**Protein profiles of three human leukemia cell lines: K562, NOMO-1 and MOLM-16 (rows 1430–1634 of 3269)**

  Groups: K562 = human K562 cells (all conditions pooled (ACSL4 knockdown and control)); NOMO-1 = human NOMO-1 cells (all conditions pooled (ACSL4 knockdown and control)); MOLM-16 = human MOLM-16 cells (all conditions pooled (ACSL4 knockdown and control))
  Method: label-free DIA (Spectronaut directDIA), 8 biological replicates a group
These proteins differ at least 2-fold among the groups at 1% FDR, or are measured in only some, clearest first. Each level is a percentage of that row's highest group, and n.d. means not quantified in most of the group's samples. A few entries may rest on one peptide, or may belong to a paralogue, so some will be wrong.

| Gene | Protein | K562 | NOMO-1 | MOLM-16 |
| --- | --- | --- | --- | --- |
| ZNF24 | Zinc finger protein 24 | 100 | 80 | 38 |
| RRAS | Ras-related protein R-Ras | 39 | 34 | 100 |
| NUDT16 | U8 snoRNA-decapping enzyme | 46 | 100 | 47 |
| TMUB1 | Transmembrane and ubiquitin-like domain-containing protein 1 | 100 | 17 | 35 |
| GGA2 | ADP-ribosylation factor-binding protein GGA2 | 42 | 100 | 46 |
| RIN3 | Ras and Rab interactor 3 | 28 | 77 | 100 |
| CAMK2B | Calcium/calmodulin-dependent protein kinase type II subunit beta | 55 | 100 | 41 |
| GDI2 | Rab GDP dissociation inhibitor beta | 100 | 46 | 77 |
| RTCA | RNA 3'-terminal phosphate cyclase | 79 | 40 | 100 |
| NDE1 | Nuclear distribution protein nudE homolog 1 | 38 | 100 | 32 |
| EHD4 | EH domain-containing protein 4 | 100 | 44 | 72 |
| SAPCD2 | Suppressor APC domain-containing protein 2 | 39 | 100 | 31 |
| PFKL | ATP-dependent 6-phosphofructokinase, liver type | 38 | 73 | 100 |
| ADISSP | Adipose-secreted signaling protein | 59 | 32 | 100 |
| GPAT3 | Glycerol-3-phosphate acyltransferase 3 | 52 | 100 | 14 |
| ARHGAP27 | Rho GTPase-activating protein 27 | 19 | 100 | 27 |
| BROX | BRO1 domain-containing protein BROX | 100 | 64 | 42 |
| RALY | RNA-binding protein Raly | 96 | 41 | 100 |
| GOLIM4 | Golgi integral membrane protein 4 | 37 | 100 | 70 |
| B4GAT1 | Beta-1,4-glucuronyltransferase 1 | 34 | 100 | 53 |
| GUK1 | Guanylate kinase | 100 | 44 | 39 |
| LAPTM5 | Lysosomal-associated transmembrane protein 5 | 26 | 100 | 89 |
| GRPEL1 | GrpE protein homolog 1, mitochondrial | 51 | 100 | 31 |
| EEF1AKMT1 | EEF1A lysine methyltransferase 1 | 31 | 100 | 59 |
| NME3 | Nucleoside diphosphate kinase 3 | 100 | 55 | 39 |
| HACD3 | Very-long-chain (3R)-3-hydroxyacyl-CoA dehydratase 3 | 100 | 38 | 80 |
| ZNF512B | Zinc finger protein 512B | 44 | 49 | 100 |
| SEC23B | Protein transport protein Sec23B | 85 | 100 | 39 |
| FTSJ3 | pre-rRNA 2'-O-ribose RNA methyltransferase FTSJ3 | 100 | 52 | 45 |
| TOR1B | Torsin-1B | 99 | 100 | 39 |
| CDAN1 | Codanin-1 | 48 | 33 | 100 |
| PIEZO1 | Piezo-type mechanosensitive ion channel component 1 | 59 | 39 | 100 |
| GLB1 | Beta-galactosidase | 44 | 100 | 49 |
| GOT1 | Aspartate aminotransferase, cytoplasmic | 90 | 100 | 45 |
| ZC3H18 | Zinc finger CCCH domain-containing protein 18 | 100 | 39 | 59 |
| STAT5B | Signal transducer and activator of transcription 5B | 96 | 43 | 100 |
| APRT | Adenine phosphoribosyltransferase | 100 | 57 | 38 |
| CPNE2 | Copine-2 | 37 | 100 | 37 |
| POLE | DNA polymerase epsilon catalytic subunit A | 100 | 47 | 100 |
| EYA3 | Protein phosphatase EYA3 | 64 | 44 | 100 |
| ANAPC7 | Anaphase-promoting complex subunit 7 | 100 | 50 | 85 |
| SEMA4C | Semaphorin-4C | 100 | 93 | 35 |
| RDH10 | Retinol dehydrogenase 10 | 100 | 50 | 27 |
| HMBOX1 | Homeobox-containing protein 1 | 83 | 27 | 100 |
| TNS3 | Tensin-3 | 22 | 100 | 23 |
| PI4KA | Phosphatidylinositol 4-kinase alpha | 100 | 51 | 45 |
| FAIM | Fas apoptotic inhibitory molecule 1 | 16 | 29 | 100 |
| HTATSF1 | 17S U2 SnRNP complex component HTATSF1 | 100 | 94 | 42 |
| NADK2 | NAD kinase 2, mitochondrial | 44 | 100 | 67 |
| AKAP10 | A-kinase anchor protein 10, mitochondrial | 35 | 72 | 100 |
| GAN | Gigaxonin | 100 | 47 | 40 |
| ABCB1 | ATP-dependent translocase ABCB1 | 10 | n.d. | 100 |
| MANBA | Beta-mannosidase | 41 | 96 | 100 |
| MFN1 | Mitofusin-1 | 42 | 73 | 100 |
| QPCTL | Glutaminyl-peptide cyclotransferase-like protein | 41 | 39 | 100 |
| FAM111A | Serine protease FAM111A | 16 | 100 | 30 |
| ADAT3 | Probable inactive tRNA-specific adenosine deaminase-like protein 3 | 100 | 65 | 35 |
| TNPO1 | Transportin-1 | 100 | 47 | 82 |
| HEATR5A | HEAT repeat-containing protein 5A | 33 | 53 | 100 |
| SLC33A1 | Acetyl-coenzyme A transporter 1 | 38 | 100 | 57 |
| NUP210 | Nuclear pore membrane glycoprotein 210 | 59 | 100 | 47 |
| SLC25A25 | Mitochondrial adenyl nucleotide antiporter SLC25A25 | 100 | 35 | 34 |
| FAM120A | Constitutive coactivator of PPAR-gamma-like protein 1 | 45 | 100 | 99 |
| HSP90B1 | Endoplasmin | 46 | 100 | 48 |
| COG3 | Conserved oligomeric Golgi complex subunit 3 | 41 | 100 | 71 |
| KDM5C | Lysine-specific demethylase 5C | 63 | 41 | 100 |
| SDHAF3 | Succinate dehydrogenase assembly factor 3, mitochondrial | 34 | 100 | 29 |
| MTF2 | Metal-response element-binding transcription factor 2 | 62 | 38 | 100 |
| ZNF664 | Zinc finger protein 664 | 38 | 24 | 100 |
| ITSN2 | Intersectin-2 | 43 | 73 | 100 |
| LNPK | Endoplasmic reticulum junction formation protein lunapark | 100 | 93 | 42 |
| TASOR | Protein TASOR | 47 | 100 | 53 |
| MIF4GD | MIF4G domain-containing protein | 45 | 100 | 29 |
| STXBP1 | Syntaxin-binding protein 1 | 100 | 40 | 57 |
| NT5DC1 | 5'-nucleotidase domain-containing protein 1 | 50 | 100 | 41 |
| APC | Adenomatous polyposis coli protein | 100 | 47 | 30 |
| VPS50 | Syndetin | 51 | 44 | 100 |
| GAPVD1 | GTPase-activating protein and VPS9 domain-containing protein 1 | 100 | 49 | 51 |
| CKMT1A | Creatine kinase U-type, mitochondrial | 100 | 9 | 38 |
| MFSD1 | Lysosomal dipeptide transporter MFSD1 | 32 | 100 | 70 |
| LRBA | Lipopolysaccharide-responsive and beige-like anchor protein | 100 | 76 | 48 |
| POLR1G | DNA-directed RNA polymerase I subunit RPA34 | 100 | 37 | 64 |
| TMX1 | Thioredoxin-related transmembrane protein 1 | 41 | 100 | 84 |
| ATP13A1 | Endoplasmic reticulum transmembrane helix translocase | 46 | 94 | 100 |
| SSBP1 | Single-stranded DNA-binding protein, mitochondrial | 100 | 37 | 74 |
| RINT1 | RAD50-interacting protein 1 | 80 | 37 | 100 |
| TRMT61A | tRNA (adenine(58)-N(1))-methyltransferase catalytic subunit TRMT61A | 71 | 43 | 100 |
| PRKAA1 | 5'-AMP-activated protein kinase catalytic subunit alpha-1 | 60 | 42 | 100 |
| POLD3 | DNA polymerase delta subunit 3 | 44 | 100 | 60 |
| YBX3 | Y-box-binding protein 3 | 38 | 46 | 100 |
| PEX6 | Peroxisomal ATPase PEX6 | 92 | 100 | 35 |
| CTU1 | Cytoplasmic tRNA 2-thiolation protein 1 | 100 | 41 | 48 |
| ACTR2 | Actin-related protein 2 | 42 | 100 | 77 |
| TBC1D22B | TBC1 domain family member 22B | 100 | 34 | 95 |
| AGA | N(4)-(beta-N-acetylglucosaminyl)-L-asparaginase | 23 | 100 | 30 |
| LMNB1 | Lamin-B1 | 46 | 100 | 55 |
| SCAMP1 | Secretory carrier-associated membrane protein 1 | 40 | 100 | 36 |
| ALKBH7 | Alpha-ketoglutarate-dependent dioxygenase alkB homolog 7, mitochondrial | 38 | 100 | 54 |
| VPS4B | Vacuolar protein sorting-associated protein 4B | 55 | 100 | 49 |
| THOP1 | Thimet oligopeptidase | 100 | 70 | 45 |
| GNA13 | Guanine nucleotide-binding protein subunit alpha-13 | 43 | 100 | 56 |
| ADGRL2 | Adhesion G protein-coupled receptor L2 | 10 | 100 | n.d. |
| SRI | Sorcin | 32 | 100 | 43 |
| NDUFAF3 | NADH dehydrogenase [ubiquinone] 1 alpha subcomplex assembly factor 3 | 90 | 100 | 41 |
| CTSL | Procathepsin L | 100 | 34 | 55 |
| PHF6 | PHD finger protein 6 | 67 | 26 | 100 |
| PON1 | Serum paraoxonase/arylesterase 1 | 27 | 100 | 41 |
| NAGA | Alpha-N-acetylgalactosaminidase | 31 | 100 | 71 |
| SOS1 | Son of sevenless homolog 1 | 62 | 34 | 100 |
| ZNF362 | Zinc finger protein 362 | 31 | 44 | 100 |
| PARD6B | Partitioning defective 6 homolog beta | 100 | 30 | 45 |
| HDAC4 | Histone deacetylase 4 | 31 | 100 | 55 |
| CUL4A | Cullin-4A | 46 | 100 | 77 |
| FBXO3 | F-box only protein 3 | 83 | 100 | 40 |
| BOD1L1 | Biorientation of chromosomes in cell division protein 1-like 1 | 41 | 100 | 54 |
| SLC25A52/SLC25A51 | Mitochondrial nicotinamide adenine dinucleotide transporter SLC25A52 | 100 | 30 | 96 |
| SLC25A10 | Mitochondrial dicarboxylate carrier | 100 | 46 | 46 |
| SRM | Spermidine synthase | 100 | 35 | 88 |
| LPGAT1 | Acyl-CoA:lysophosphatidylglycerol acyltransferase 1 | 94 | 100 | 35 |
| DDX11L8 | Putative ATP-dependent DNA helicase DDX11-like protein 8 | 26 | 23 | 100 |
| WDR55 | WD repeat-containing protein 55 | 100 | 71 | 42 |
| SPTLC2 | Serine palmitoyltransferase 2 | 40 | 53 | 100 |
| SCARB1 | Scavenger receptor class B member 1 | 37 | 99 | 100 |
| PKM | Pyruvate kinase PKM | 43 | 100 | 55 |
| SPAST | Spastin | 73 | 45 | 100 |
| NUMA1 | Nuclear mitotic apparatus protein 1 | 86 | 50 | 100 |
| DMAC1 | Distal membrane-arm assembly complex protein 1 | 24 | 100 | 53 |
| GGT7 | Glutathione hydrolase 7 | 100 | 22 | n.d. |
| MBD2 | Methyl-CpG-binding domain protein 2 | 78 | 100 | 43 |
| TMEM186 | Transmembrane protein 186 | 100 | 86 | 21 |
| EEF2K | Eukaryotic elongation factor 2 kinase | 47 | 35 | 100 |
| PARS2 | Probable proline--tRNA ligase, mitochondrial | 100 | 40 | 55 |
| LNPEP | Leucyl-cystinyl aminopeptidase | 44 | 100 | 41 |
| USP24 | Ubiquitin carboxyl-terminal hydrolase 24 | 61 | 46 | 100 |
| HNRNPAB | Heterogeneous nuclear ribonucleoprotein A/B | 100 | 98 | 46 |
| PNISR | Arginine/serine-rich protein PNISR | 100 | 67 | 37 |
| PIP4K2A | Phosphatidylinositol 5-phosphate 4-kinase type-2 alpha | 67 | 44 | 100 |
| CEP95 | Centrosomal protein of 95 kDa | 100 | 53 | 23 |
| HAUS5 | HAUS augmin-like complex subunit 5 | 80 | 41 | 100 |
| ZNF451 | E3 SUMO-protein ligase ZNF451 | 100 | 41 | 43 |
| INPP1 | Inositol polyphosphate 1-phosphatase | 100 | 70 | 39 |
| ACSF2 | Medium-chain acyl-CoA ligase ACSF2, mitochondrial | 42 | 100 | 86 |
| IBA57 | Iron-sulfur cluster assembly factor IBA57, mitochondrial | 70 | 100 | 46 |
| RHOG | Rho-related GTP-binding protein RhoG | 42 | 100 | 85 |
| SPAG5 | Sperm-associated antigen 5 | 100 | 44 | 40 |
| MAN2A1 | Alpha-mannosidase 2 | 45 | 100 | 78 |
| ITPKA | Inositol-trisphosphate 3-kinase A | 100 | 35 | 15 |
| NOP2 | 28S rRNA (cytosine(4447)-C(5))-methyltransferase | 47 | 45 | 100 |
| PHF8 | Histone lysine demethylase PHF8 | 42 | 83 | 100 |
| THG1L | Probable tRNA(His) guanylyltransferase | 100 | 49 | 36 |
| PPA2 | Inorganic pyrophosphatase 2, mitochondrial | 55 | 100 | 42 |
| DHX34 | Probable ATP-dependent RNA helicase DHX34 | 83 | 42 | 100 |
| CASTOR2 | Cytosolic arginine sensor for mTORC1 subunit 2 | 37 | 100 | 43 |
| SMG9 | Nonsense-mediated mRNA decay factor SMG9 | 63 | 35 | 100 |
| MVK | Mevalonate kinase | 65 | 100 | 36 |
| THOC1 | THO complex subunit 1 | 100 | 45 | 55 |
| SUCLG1 | Succinate--CoA ligase [ADP/GDP-forming] subunit alpha, mitochondrial | 48 | 100 | 46 |
| POLR3B | DNA-directed RNA polymerase III subunit RPC2 | 91 | 50 | 100 |
| TMBIM1 | Protein lifeguard 3 | 100 | 14 | 81 |
| CHTF18 | Chromosome transmission fidelity protein 18 homolog | 50 | 47 | 100 |
| FAM210A | Protein FAM210A | 78 | 100 | 35 |
| IMP3 | U3 small nucleolar ribonucleoprotein protein IMP3 | 100 | 52 | 45 |
| LCMT2 | tRNA wybutosine-synthesizing protein 4 | 100 | 57 | 33 |
| AIG1 | Androgen-induced gene 1 protein | 15 | 100 | 12 |
| TM9SF3 | Transmembrane 9 superfamily member 3 | 44 | 100 | 48 |
| ATAD1 | Outer mitochondrial transmembrane helix translocase | 45 | 100 | 82 |
| TIMM50 | Mitochondrial import inner membrane translocase subunit TIM50 | 60 | 44 | 100 |
| SLC6A19 | Sodium-dependent neutral amino acid transporter B(0)AT1 | 11 | n.d. | 100 |
| APBA1 | Amyloid-beta A4 precursor protein-binding family A member 1 | 100 | 18 | 27 |
| NOMO2 | BOS complex subunit NOMO2 | 52 | 100 | 49 |
| GAS2L1 | GAS2-like protein 1 | 9 | 100 | 22 |
| WDFY2 | WD repeat and FYVE domain-containing protein 2 | 21 | 65 | 100 |
| PARK7 | Parkinson disease protein 7 | 100 | 40 | 92 |
| MYL6 | Myosin light polypeptide 6 | 30 | 100 | 35 |
| PDIA3 | Protein disulfide-isomerase A3 | 49 | 47 | 100 |
| AKAP13 | A-kinase anchor protein 13 | 22 | 38 | 100 |
| FEN1 | Flap endonuclease 1 | 100 | 61 | 43 |
| DOCK8 | Dedicator of cytokinesis protein 8 | 49 | 100 | 72 |
| TP53BP2 | Apoptosis-stimulating of p53 protein 2 | 100 | 34 | 62 |
| CENPQ | Centromere protein Q | 100 | 80 | 30 |
| ARHGEF16 | Rho guanine nucleotide exchange factor 16 | 100 | 32 | n.d. |
| BYSL | Bystin | 100 | 50 | 45 |
| GRB10 | Growth factor receptor-bound protein 10 | 62 | 36 | 100 |
| NUDT16L1 | Tudor-interacting repair regulator protein | 90 | 100 | 46 |
| PDE3B | cGMP-inhibited 3',5'-cyclic phosphodiesterase 3B | 31 | 100 | 75 |
| DCAF16 | DDB1- and CUL4-associated factor 16 | 100 | 47 | 39 |
| TM9SF4 | Transmembrane 9 superfamily member 4 | 68 | 45 | 100 |
| CALR | Calreticulin | 40 | 100 | 70 |
| DGCR8 | Microprocessor complex subunit DGCR8 | 100 | 40 | 47 |
| PLAUR | Urokinase plasminogen activator surface receptor | 11 | 100 | 36 |
| EPHB4 | Ephrin type-B receptor 4 | 62 | 35 | 100 |
| GSTM3 | Glutathione S-transferase Mu 3 | 40 | 46 | 100 |
| SEC62 | Translocation protein SEC62 | 47 | 100 | 38 |
| GDI1 | Rab GDP dissociation inhibitor alpha | 100 | 53 | 44 |
| SEPHS2 | Selenide, water dikinase 2 | 41 | 100 | 85 |
| PRMT6 | Protein arginine N-methyltransferase 6 | 59 | 42 | 100 |
| KNL1 | Outer kinetochore KNL1 complex subunit KNL1 | 100 | 34 | 48 |
| PSMF1 | Proteasome inhibitor PI31 subunit | 50 | 30 | 100 |
| BSDC1 | BSD domain-containing protein 1 | 100 | 24 | 78 |
| PDZD11 | PDZ domain-containing protein 11 | 100 | 47 | 22 |
| TSN | Translin | 94 | 100 | 45 |
| ILF3 | Interleukin enhancer-binding factor 3 | 55 | 48 | 100 |
| SZT2 | KICSTOR complex protein SZT2 | 34 | 62 | 100 |
| CD2AP | CD2-associated protein | 100 | 36 | 92 |
| HMGB1 | High mobility group protein B1 | 41 | 100 | 70 |